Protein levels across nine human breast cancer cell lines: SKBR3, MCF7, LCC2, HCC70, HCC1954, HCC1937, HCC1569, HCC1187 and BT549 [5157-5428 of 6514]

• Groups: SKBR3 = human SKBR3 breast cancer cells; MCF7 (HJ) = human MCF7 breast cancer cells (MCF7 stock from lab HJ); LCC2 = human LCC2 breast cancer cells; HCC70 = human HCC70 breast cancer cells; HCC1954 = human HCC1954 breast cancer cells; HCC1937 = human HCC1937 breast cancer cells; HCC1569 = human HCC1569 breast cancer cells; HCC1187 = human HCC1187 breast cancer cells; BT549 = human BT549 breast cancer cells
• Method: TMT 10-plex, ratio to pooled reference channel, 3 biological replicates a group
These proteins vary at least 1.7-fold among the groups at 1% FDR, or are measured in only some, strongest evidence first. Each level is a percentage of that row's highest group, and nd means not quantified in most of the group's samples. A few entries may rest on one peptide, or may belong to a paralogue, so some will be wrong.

gene	name	SKBR3	MCF7 (HJ)	LCC2	HCC70	HCC1954	HCC1937	HCC1569	HCC1187	BT549
TCOF1	Treacle protein	100	69	64	58	90	82	84	66	78
PRKDC	DNA-dependent protein kinase catalytic subunit	93	70	67	79	57	78	100	78	87
ATAD3A	ATPase family AAA domain-containing protein 3A	88	62	56	92	78	72	60	70	100
KIAA1549	UPF0606 protein KIAA1549	44	47	41	44	62	43	51	95	100
FBXO38	F-box only protein 38	99	100	100	79	86	91	60	56	77
WRNIP1	ATPase WRNIP1	56	89	100	92	91	66	90	73	70
TNK1	Non-receptor tyrosine-protein kinase TNK1	84	95	87	83	100	91	82	83	50
PPP2R1B	Serine/threonine-protein phosphatase 2A 65 kDa regulatory subunit A beta isoform	85	53	57	60	73	74	87	58	100
MRPL34	Large ribosomal subunit protein bL34m	100	61	73	52	62	50	57	67	62
RBCK1	RanBP-type and C3HC4-type zinc finger-containing protein 1	100	61	55	75	54	80	64	74	55
UBAC2	Ubiquitin-associated domain-containing protein 2	90	55	51	64	59	100	84	82	84
POLR1A	DNA-directed RNA polymerase I subunit RPA1	100	59	73	57	80	85	72	70	78
FEM1B	Protein fem-1 homolog B	59	60	71	48	75	100	55	49	51
RTN4R	Reticulon-4 receptor	44	56	65	100	70	62	57	76	28
USP40	Ubiquitin carboxyl-terminal hydrolase 40	68	87	56	100	65	93	59	73	59
PITPNM3	Membrane-associated phosphatidylinositol transfer protein 3	77	51	41	75	81	100	67	50	57
HECTD3	E3 ubiquitin-protein ligase HECTD3	100	81	61	57	66	64	62	60	72
COG5	Conserved oligomeric Golgi complex subunit 5	92	100	84	87	74	57	71	72	59
POLR1E	DNA-directed RNA polymerase I subunit RPA49	82	63	69	57	100	78	66	74	82
SLC5A6	Sodium-dependent multivitamin transporter	100	42	53	52	60	45	57	85	42
TMEM209	Transmembrane protein 209	89	55	66	74	86	74	100	83	86
KIF2C	Kinesin-like protein KIF2C	60	56	59	92	95	72	75	100	91
EI24	Etoposide-induced protein 2.4 homolog	84	49	51	70	63	68	78	100	66
ASB6	Ankyrin repeat and SOCS box protein 6	64	76	81	48	80	79	63	75	100
TMC7	Transmembrane channel-like protein 7	92	50	77	75	80	89	69	51	100
SMIM1	Small integral membrane protein 1	100	57	60	32	31	36	47	42	32
FCHSD2	F-BAR and double SH3 domains protein 2	69	65	58	51	45	61	100	74	53
CLNS1A	Methylosome subunit pICln	71	71	100	56	89	83	99	92	88
DRAP1	Dr1-associated corepressor	60	55	62	76	73	100	64	60	87
BIRC2	Baculoviral IAP repeat-containing protein 2	83	61	57	64	84	73	82	100	85
WASHC3	WASH complex subunit 3	64	86	100	65	67	64	78	48	74
ARFGAP1	ADP-ribosylation factor GTPase-activating protein 1	100	97	62	59	57	74	71	67	67
PRR15	Proline-rich protein 15	100	35	45	37	36	39	27	37	25
IL4R	Interleukin-4 receptor subunit alpha	43	44	38	68	51	56	39	48	100
SLC35E1	Solute carrier family 35 member E1	70	100	76	70	63	58	54	86	50
TEAD1	Transcriptional enhancer factor TEF-1	76	43	36	39	49	44	36	100	36
NCR3LG1	Natural cytotoxicity triggering receptor 3 ligand 1	41	32	100	34	38	48	34	42	89
ATAD5	ATPase family AAA domain-containing protein 5	60	55	88	62	100	80	84	68	61
ZC3H13	Zinc finger CCCH domain-containing protein 13	56	64	69	61	70	64	74	81	100
PHACTR4	Phosphatase and actin regulator 4	54	73	62	99	71	67	100	76	100
LARP1	La-related protein 1	100	78	79	57	71	78	72	63	87
RBM26	RNA-binding protein 26	79	57	60	79	83	100	79	65	73
EML3	Echinoderm microtubule-associated protein-like 3	76	81	67	100	64	65	57	58	73
NQO2	Ribosyldihydronicotinamide dehydrogenase [quinone]	98	53	56	84	73	48	78	77	100
HINT3	Adenosine 5'-monophosphoramidase HINT3	92	100	93	97	81	73	57	67	70
SCAMP3	Secretory carrier-associated membrane protein 3	78	70	71	80	83	56	78	76	100
LMNB2	Lamin-B2	63	62	57	64	83	69	100	76	72
OCRL	Inositol polyphosphate 5-phosphatase OCRL	67	62	90	63	66	66	57	82	100
IMPA1	Inositol monophosphatase 1	46	64	63	72	73	66	100	56	94
NET1	Neuroepithelial cell-transforming gene 1 protein	50	81	68	93	73	63	66	100	64
MON1B	Vacuolar fusion protein MON1 homolog B	55	91	88	100	75	81	63	70	94
ERLEC1	Endoplasmic reticulum lectin 1	84	72	69	79	64	69	100	56	74
RFWD3	E3 ubiquitin-protein ligase RFWD3	47	58	95	86	100	83	51	62	66
SCYL2	SCY1-like protein 2	98	85	100	74	76	76	69	76	57
B4GALT2	Beta-1,4-galactosyltransferase 2	67	38	54	72	55	48	86	100	71
PLEKHG4	Puratrophin-1	35	34	100	56	49	65	74	36	43
APOBEC3B	DNA dC->dU-editing enzyme APOBEC-3B	42	49	42	47	97	85	100	72	98
NFXL1	NF-X1-type zinc finger protein NFXL1	82	62	57	63	100	85	71	61	55
MLF2	Myeloid leukemia factor 2	57	56	54	61	100	72	87	81	71
ANKRD28	Serine/threonine-protein phosphatase 6 regulatory ankyrin repeat subunit A	66	86	78	100	76	98	57	74	82
RPGR	X-linked retinitis pigmentosa GTPase regulator	56	55	49	43	81	52	100	49	90
NUTF2	Nuclear transport factor 2	56	87	76	100	80	88	73	76	69
RWDD4	RWD domain-containing protein 4	73	52	68	67	67	88	100	61	75
SLC39A1	Zinc transporter ZIP1	31	31	31	41	44	34	49	34	100
MT-CO1	Cytochrome c oxidase subunit 1	76	100	88	37	69	47	69	54	59
GSTCD	Glutathione S-transferase C-terminal domain-containing protein	91	82	100	73	84	82	73	55	69
VPS26A	Vacuolar protein sorting-associated protein 26A	100	66	73	76	84	66	57	73	91
UBN2	Ubinuclein-2	86	73	76	64	72	57	100	93	54
RECQL4	ATP-dependent DNA helicase Q4	58	60	53	62	54	100	95	74	73
TXNRD3	Thioredoxin reductase 3	51	75	78	47	57	89	100	62	59
AVEN	Cell death regulator Aven	100	77	69	86	99	86	67	57	82
EURL	Protein EURL homolog	38	37	46	41	54	41	39	100	49
XXYLT1	Xyloside xylosyltransferase 1	61	74	100	74	89	94	51	61	93
ORAI1	ORAI calcium release-activated calcium modulator 1	47	71	46	100	60	72	61	63	92
ETNK1	Ethanolamine kinase 1	67	55	100	75	63	92	76	98	57
DENND10	DENN domain-containing protein 10	76	68	67	63	64	59	100	57	59
SGPP1	Sphingosine-1-phosphate phosphatase 1	66	79	78	58	73	100	48	37	100
TESK2	Dual specificity testis-specific protein kinase 2	100	71	68	68	55	62	43	84	52
MINDY1	Ubiquitin carboxyl-terminal hydrolase MINDY-1	66	78	49	100	48	46	39	56	37
SSR3	Translocon-associated protein subunit gamma	59	52	54	65	69	72	100	65	92
PNKD	Probable thioesterase PNKD	94	100	65	59	67	53	64	65	56
SKAP2	Src kinase-associated phosphoprotein 2	17	16	14	100	19	42	18	18	22
GFOD1	Glucose-fructose oxidoreductase domain-containing protein 1	41	58	63	100	83	91	66	81	65
TMEM109	Voltage-gated monoatomic cation channel TMEM109	81	69	56	92	73	68	82	92	100
TNFAIP1	tumor necrosis factor, alpha-induced protein 1 (endothelial)	80	51	48	69	100	80	45	48	73
WDR81	WD repeat-containing protein 81	100	59	54	69	57	70	86	77	82
TBCCD1	TBCC domain-containing protein 1	43	56	71	39	78	100	60	62	62
SNX27	Sorting nexin-27	80	100	79	86	84	57	68	82	67
VPS4B	Vacuolar protein sorting-associated protein 4B	73	73	84	100	89	55	77	82	79
COX14	Cytochrome c oxidase assembly protein COX14	100	97	85	63	65	58	59	51	67
DHODH	Dihydroorotate dehydrogenase (quinone), mitochondrial	100	76	77	96	64	65	67	56	62
DENR	Density-regulated protein	67	95	100	61	81	80	55	82	66
DDX27	DEAD (Asp-Glu-Ala-Asp) box polypeptide 27	100	76	66	59	69	76	69	57	62
VKORC1L1	Vitamin K epoxide reductase complex subunit 1-like protein 1	83	67	50	100	77	48	69	95	65
TEC	Tyrosine-protein kinase Tec	46	71	48	58	100	73	49	46	68
MRI1	Methylthioribose-1-phosphate isomerase	75	89	90	53	69	100	73	60	63
AGGF1	Angiogenic factor with G patch and FHA domains 1	56	100	100	61	71	68	62	73	75
FAM120A	Constitutive coactivator of PPAR-gamma-like protein 1	87	100	78	82	81	84	66	67	57
OXLD1	Oxidoreductase-like domain-containing protein 1	89	100	93	79	62	74	72	38	88
GAS2L1	GAS2-like protein 1	70	53	59	68	64	45	100	60	66
GTPBP6	Putative GTP-binding protein 6	70	100	94	49	66	90	53	58	63
ZFP62	Zinc finger protein 62 homolog	50	99	100	72	79	70	67	53	55
ALG5	Dolichyl-phosphate beta-glucosyltransferase	83	67	74	57	62	75	55	65	100
ATG3	Ubiquitin-like-conjugating enzyme ATG3	86	73	77	88	74	100	90	57	81
ZNF689	Zinc finger protein 689	55	100	85	65	61	83	55	49	53
PACS1	Phosphofurin acidic cluster sorting protein 1	72	100	73	81	55	73	69	65	61
DPP9	Dipeptidyl peptidase 9	100	62	61	58	71	67	67	55	67
KCTD3	BTB/POZ domain-containing protein KCTD3	90	57	100	87	96	69	75	72	63
GGA2	ADP-ribosylation factor-binding protein GGA2	87	100	100	72	58	73	92	81	77
UBE2F	NEDD8-conjugating enzyme UBE2F	69	59	50	59	65	44	78	49	100
PDCL3	Phosducin-like protein 3	68	82	87	54	100	64	96	62	69
ANKS6	Ankyrin repeat and SAM domain-containing protein 6	82	63	71	86	44	81	100	60	87
TBC1D10A	TBC1 domain family member 10A	85	83	76	100	75	63	71	63	52
RNF223	RING finger protein 223	62	88	75	64	100	96	32	39	32
GREB1L	GREB1-like protein	48	69	36	90	32	100	69	40	33
PSPC1	Paraspeckle component 1	86	77	100	57	78	68	94	82	75
ATP6V1A	V-type proton ATPase catalytic subunit A	100	66	60	64	57	64	60	63	68
SYPL1	Synaptophysin-like protein 1	95	75	64	100	80	64	68	55	73
LNPK	Endoplasmic reticulum junction formation protein lunapark	66	64	69	77	76	59	69	100	58
NELFCD	Negative elongation factor C/D	69	100	95	83	82	55	70	86	65
SCLY	Selenocysteine lyase	80	89	69	96	83	54	100	89	98
MTF1	Metal regulatory transcription factor 1	35	52	58	73	59	47	100	70	70
SLC9A8	Sodium/hydrogen exchanger 8	100	54	46	74	74	54	50	43	55
SUPT6H	Transcription elongation factor SPT6	100	63	67	57	68	68	67	68	60
MYO19	myosin XIX	97	83	93	100	80	84	80	75	52
ANAPC11	Anaphase-promoting complex subunit 11	63	100	53	78	61	44	63	87	66
FGFR2	Fibroblast growth factor receptor 2	71	46	38	44	48	47	100	56	76
UBL5	Ubiquitin-like protein 5	51	61	68	63	61	65	64	100	65
GSK3A	Glycogen synthase kinase-3 alpha	100	87	94	56	84	51	60	90	57
RAB5A	Ras-related protein Rab-5A	79	89	100	62	77	68	51	54	59
HIPK1	Homeodomain-interacting protein kinase 1	57	100	99	57	61	61	37	37	47
SLC35C1	GDP-fucose transporter 1	46	84	39	100	73	50	38	57	59
PDSS1	All trans-polyprenyl-diphosphate synthase PDSS1	100	48	63	56	72	93	84	57	56
OSGIN2	Oxidative stress-induced growth inhibitor 2	100	60	63	52	76	58	51	44	49
NUDT16	U8 snoRNA-decapping enzyme	53	61	52	69	57	65	100	49	66
HDHD2	Haloacid dehalogenase-like hydrolase domain-containing protein 2	69	77	84	82	58	52	81	100	64
HEMK2	Methyltransferase HEMK2	64	69	63	44	67	42	100	69	58
RAVER1	ribonucleoprotein, PTB-binding 1	56	85	74	75	67	67	70	100	67
MOSPD3	Motile sperm domain-containing protein 3	73	71	74	77	60	47	100	78	76
RNF169	E3 ubiquitin-protein ligase RNF169	78	79	83	61	80	68	100	80	57
RTF1	RNA polymerase-associated protein RTF1 homolog	83	78	73	67	100	69	70	91	57
SETMAR	Histone-lysine N-methyltransferase SETMAR	67	55	83	55	59	56	82	90	100
ANKRD39	Ankyrin repeat domain-containing protein 39	62	100	100	52	62	57	62	57	52
NECAP2	Adaptin ear-binding coat-associated protein 2	53	69	60	100	75	70	60	78	93
HS1BP3	HCLS1-binding protein 3	92	100	90	67	60	56	83	68	98
WBP1L	WW domain binding protein 1-like	16	31	29	27	21	20	20	32	100
BCL6	B-cell lymphoma 6 protein	47	37	43	100	48	58	92	39	60
SDK1	Protein sidekick-1	34	100	37	36	35	36	40	90	44
CZIB	CXXC motif containing zinc binding protein	71	99	72	82	54	73	65	100	62
ARL13B	ADP-ribosylation factor-like protein 13B	46	93	100	80	94	77	90	67	84
WDR6	tRNA (34-2'-O)-methyltransferase regulator WDR6	73	68	84	65	85	74	56	82	100
CHUK	Inhibitor of nuclear factor kappa-B kinase subunit alpha	57	69	72	72	82	57	56	66	100
FAM193B	Protein FAM193B	48	66	100	39	45	48	52	82	54
EMC7	Endoplasmic reticulum membrane protein complex subunit 7	56	80	71	74	86	77	68	71	100
INTS9	Integrator complex subunit 9	60	82	68	60	63	54	68	100	71
CAB39	Calcium-binding protein 39	85	84	70	71	100	81	77	63	57
LURAP1L	Leucine rich adaptor protein 1-like	29	57	29	100	78	51	36	58	68
AGO2	Protein argonaute-2	56	87	70	79	79	100	75	74	77
CARHSP1	Calcium-regulated heat-stable protein 1	65	78	81	98	63	63	100	77	53
TOP1MT	DNA topoisomerase I, mitochondrial	46	100	88	95	56	82	81	69	83
DDX11	ATP-dependent DNA helicase DDX11	65	66	95	57	53	100	61	60	66
EIF2AK4	eIF-2-alpha kinase GCN2	80	62	58	58	93	73	69	67	100
MMGT1	membrane magnesium transporter 1	55	85	95	70	100	92	70	66	95
SPATA33	Spermatogenesis-associated protein 33	43	100	98	70	64	68	61	57	61
CC2D2A	Coiled-coil and C2 domain-containing protein 2A	44	68	70	68	88	79	74	45	100
KCTD6	BTB/POZ domain-containing protein KCTD6	66	37	100	59	70	65	66	61	81
NMRAL1	NmrA-like family domain-containing protein 1	100	80	77	100	57	78	56	80	77
PPP2R5D	Serine/threonine-protein phosphatase 2A 56 kDa regulatory subunit delta isoform	57	79	73	69	74	79	100	64	75
BORCS5	BLOC-1-related complex subunit 5	63	100	90	95	65	64	56	83	76
SDR16C5	Epidermal retinol dehydrogenase 2	22	33	22	100	19	25	18	30	16
AGTPBP1	Cytosolic carboxypeptidase 1	100	57	59	60	54	55	61	70	95
BTD	Biotinidase	30	100	64	77	31	47	42	57	57
PLEKHA8	Pleckstrin homology domain-containing family A member 8	89	49	50	60	70	64	58	100	70
MTBP	Mdm2-binding protein	87	56	68	58	83	70	100	67	66
C14orf119	Uncharacterized protein C14orf119	42	62	100	49	77	76	40	51	66
TOMM22	Mitochondrial import receptor subunit TOM22 homolog	100	57	75	68	78	80	92	67	73
RAB23	Ras-related protein Rab-23	59	58	64	65	68	75	76	53	100
SKI	Ski oncogene	46	54	60	76	50	61	100	57	99
BOD1L1	Biorientation of chromosomes in cell division protein 1-like 1	57	81	85	70	84	73	79	100	77
SLC35A2	UDP-galactose translocator	67	50	58	51	100	61	73	62	80
EDRF1	Erythroid differentiation-related factor 1	67	70	100	59	72	92	57	75	60
DEGS2	Sphingolipid delta(4)-desaturase/C4-monooxygenase DES2	27	74	100	27	28	23	26	22	27
TSN	Translin	59	70	70	68	71	73	100	60	58
UQCC4	Ubiquinol-cytochrome c reductase complex assembly factor 4	90	57	72	51	63	59	54	54	100
EFR3A	Protein EFR3 homolog A	54	66	63	100	97	96	71	76	86
PHLPP2	PH domain leucine-rich repeat-containing protein phosphatase 2	51	72	100	60	83	65	45	52	54
DCLK2	Serine/threonine-protein kinase DCLK2	47	29	30	38	39	34	45	54	100
YIPF1	Protein YIPF1	100	78	73	86	70	60	53	88	64
RPTOR	Regulatory-associated protein of mTOR	100	67	66	55	53	71	63	61	67
MTHFR	Methylenetetrahydrofolate reductase (NADPH)	53	58	57	100	72	63	73	62	76
LARGE2	Xylosyl- and glucuronyltransferase LARGE2	100	44	48	38	43	39	42	37	39
CRTC3	CREB-regulated transcription coactivator 3	71	72	63	84	57	61	100	86	46
MCFD2	Multiple coagulation factor deficiency protein 2	54	71	70	87	72	71	83	59	100
PHYKPL	5-phosphohydroxy-L-lysine phospho-lyase	52	100	94	63	49	61	74	48	56
TIMELESS	Protein timeless homolog	57	100	100	75	74	69	72	58	57
RAC3	Ras-related C3 botulinum toxin substrate 3	100	82	96	44	39	30	47	66	42
MAPK6	Mitogen-activated protein kinase 6	49	55	45	100	58	60	75	68	61
DHPS	Deoxyhypusine synthase	57	86	100	89	95	85	84	82	81
SDHAF4	Succinate dehydrogenase assembly factor 4, mitochondrial	35	100	71	65	60	82	45	40	66
RXRA	retinoid X receptor, alpha	59	100	49	49	50	50	55	61	35
POLD4	DNA polymerase delta subunit 4	53	100	57	75	41	64	61	55	57
SERGEF	Secretion-regulating guanine nucleotide exchange factor	87	78	99	87	57	66	73	100	52
ABI2	Abl interactor 2	78	95	100	50	55	75	63	77	61
RFXAP	Regulatory factor X-associated protein	57	62	100	66	48	52	71	65	78
PDGFC	Platelet-derived growth factor C	42	38	39	56	52	60	44	100	81
BRF1	Transcription factor IIIB 90 kDa subunit	62	100	89	65	62	75	56	79	56
ZNF428	Zinc finger protein 428	56	96	81	71	49	49	57	100	86
NEIL3	Endonuclease 8-like 3	49	56	62	57	80	100	44	58	40
PBX2	Pre-B-cell leukemia transcription factor 2	46	91	61	72	84	82	76	100	74
SRXN1	Sulfiredoxin-1	94	65	92	53	76	75	100	51	60
DNAJC17	DnaJ homolog subfamily C member 17	97	83	77	100	75	66	61	54	61
ANKRD52	Serine/threonine-protein phosphatase 6 regulatory ankyrin repeat subunit C	96	100	96	60	66	78	54	58	59
MRPL49	Large ribosomal subunit protein mL49	100	65	71	57	66	61	73	67	63
GDPD1	Lysophospholipase D GDPD1	43	70	54	100	61	52	41	49	50
RBIS	Ribosomal biogenesis factor	67	56	82	65	67	100	88	78	88
KRAS	GTPase KRas	67	64	52	90	57	72	89	100	78
C19orf47	Uncharacterized protein C19orf47	100	70	74	65	79	69	52	71	64
EEF1AKMT2	EEF1A lysine methyltransferase 2	62	73	55	51	61	100	66	50	69
UQCR10	Cytochrome b-c1 complex subunit 9	100	90	87	85	57	73	94	66	68
PGAP2	Acyltransferase PGAP2	100	63	78	75	84	52	51	87	46
DNM3	Dynamin-3	56	100	66	99	70	67	91	92	55
CCDC71L	Coiled-coil domain-containing protein 71L	51	57	57	94	100	91	82	83	87
PALD1	Paladin	57	48	48	74	40	44	49	62	100
AASDH	Beta-alanine-activating enzyme	100	65	93	49	80	80	71	56	74
KIAA2013	Uncharacterized protein KIAA2013	56	69	58	86	68	62	61	76	100
TBPL1	TATA box-binding protein-like 1	90	69	69	88	100	58	50	53	80
SLC25A33	Solute carrier family 25 member 33	48	43	38	62	53	45	41	55	100
GPA33	Cell surface A33 antigen	57	55	65	77	65	69	63	100	39
CDC20	Cell division cycle protein 20 homolog	58	51	61	75	100	99	81	81	94
CEP112	Centrosomal protein of 112 kDa	41	100	43	40	52	46	58	53	87
CSNK1E	Casein kinase I isoform epsilon	91	46	50	60	38	57	100	77	87
SNX33	Sorting nexin-33	100	62	59	68	90	95	92	58	57
MRGBP	MRG/MORF4L-binding protein	59	100	67	57	56	59	89	51	69
TRUB2	Pseudouridylate synthase TRUB2, mitochondrial	100	69	71	57	75	85	82	70	69
ADGRG1	Adhesion G-protein coupled receptor G1	96	49	49	85	100	74	37	53	33
AARS2	Alanine--tRNA ligase, mitochondrial	56	54	65	60	62	66	100	66	56
PER2	Period circadian protein homolog 2	73	80	100	80	58	43	84	59	42
ZNHIT3	zinc finger, HIT-type containing 3	50	75	97	59	84	100	70	75	67
ESCO2	N-acetyltransferase ESCO2	53	100	85	60	58	68	66	71	88
LIN7B	Protein lin-7 homolog B	34	38	36	100	51	42	37	37	36
ARID1A	AT-rich interactive domain-containing protein 1A	75	73	70	100	82	57	77	82	81
TBC1D1	TBC1 domain family member 1	53	86	65	100	76	81	67	80	55
ALG12	Dol-P-Man:Man(7)GlcNAc(2)-PP-Dol alpha-1,6-mannosyltransferase	66	48	46	100	40	57	97	55	53
PSPH	Phosphoserine phosphatase	55	57	59	86	72	88	63	100	78
DIPK1A	Divergent protein kinase domain 1A	41	30	49	100	76	50	29	45	34
TBC1D23	TBC1 domain family member 23	65	81	67	100	60	58	79	56	75
CMC1	COX assembly mitochondrial protein homolog	87	80	100	58	64	54	70	54	72
ABCB6	ATP-binding cassette sub-family B member 6	82	79	100	71	55	54	77	66	71
ABHD3	Phospholipase ABHD3	100	43	47	97	95	76	63	69	54
NDUFS2	NADH dehydrogenase [ubiquinone] iron-sulfur protein 2, mitochondrial	100	59	79	56	60	60	68	64	66
CLN8	Protein CLN8	43	100	76	44	55	58	44	68	96
RPF1	Ribosome production factor 1	100	73	73	55	81	95	67	74	83
AIDA	Axin interactor, dorsalization-associated protein	72	56	54	64	83	62	100	80	79
ARR3	Arrestin-C	66	35	32	55	32	40	54	100	27
FBXO9	F-box only protein 9	51	75	100	50	96	78	51	57	75
PFKFB3	6-phosphofructo-2-kinase/fructose-2,6-bisphosphatase 3	56	58	57	86	100	69	83	48	81
PSMB5	Proteasome subunit beta type-5	97	100	86	55	67	70	68	56	78
PCGF2	polycomb group ring finger 2	52	61	100	72	72	63	70	55	55
CYP2U1	Cytochrome P450 2U1	100	55	60	42	48	44	60	64	55
DMAC1	Distal membrane-arm assembly complex protein 1	80	100	82	70	85	52	63	46	68
ZNF623	Zinc finger protein 623	48	60	45	60	39	64	100	71	68
DNASE1L1	deoxyribonuclease I-like 1	67	67	38	100	42	48	76	39	43
HAUS5	HAUS augmin-like complex subunit 5	56	69	75	77	76	64	66	100	67
SERINC5	Serine incorporator 5	69	95	47	100	77	94	77	53	87
RAB40C	Ras-related protein Rab-40C	93	89	86	72	59	63	68	100	40
SLC25A32	Solute carrier family 25 member 32	56	60	79	50	89	65	79	47	100
VSTM2L	V-set and transmembrane domain-containing protein 2-like protein	100	23	28	26	81	51	37	95	42
FBXL12	F-box/LRR-repeat protein 12	41	49	51	67	70	65	88	100	67
LIPE	Hormone-sensitive lipase	69	47	48	100	45	91	53	53	61
CMC2	COX assembly mitochondrial protein 2 homolog	50	95	100	70	62	49	53	57	62
AMFR	E3 ubiquitin-protein ligase AMFR	57	67	64	99	100	79	67	64	73
CYB5R4	Cytochrome b5 reductase 4	73	99	85	61	77	73	55	63	100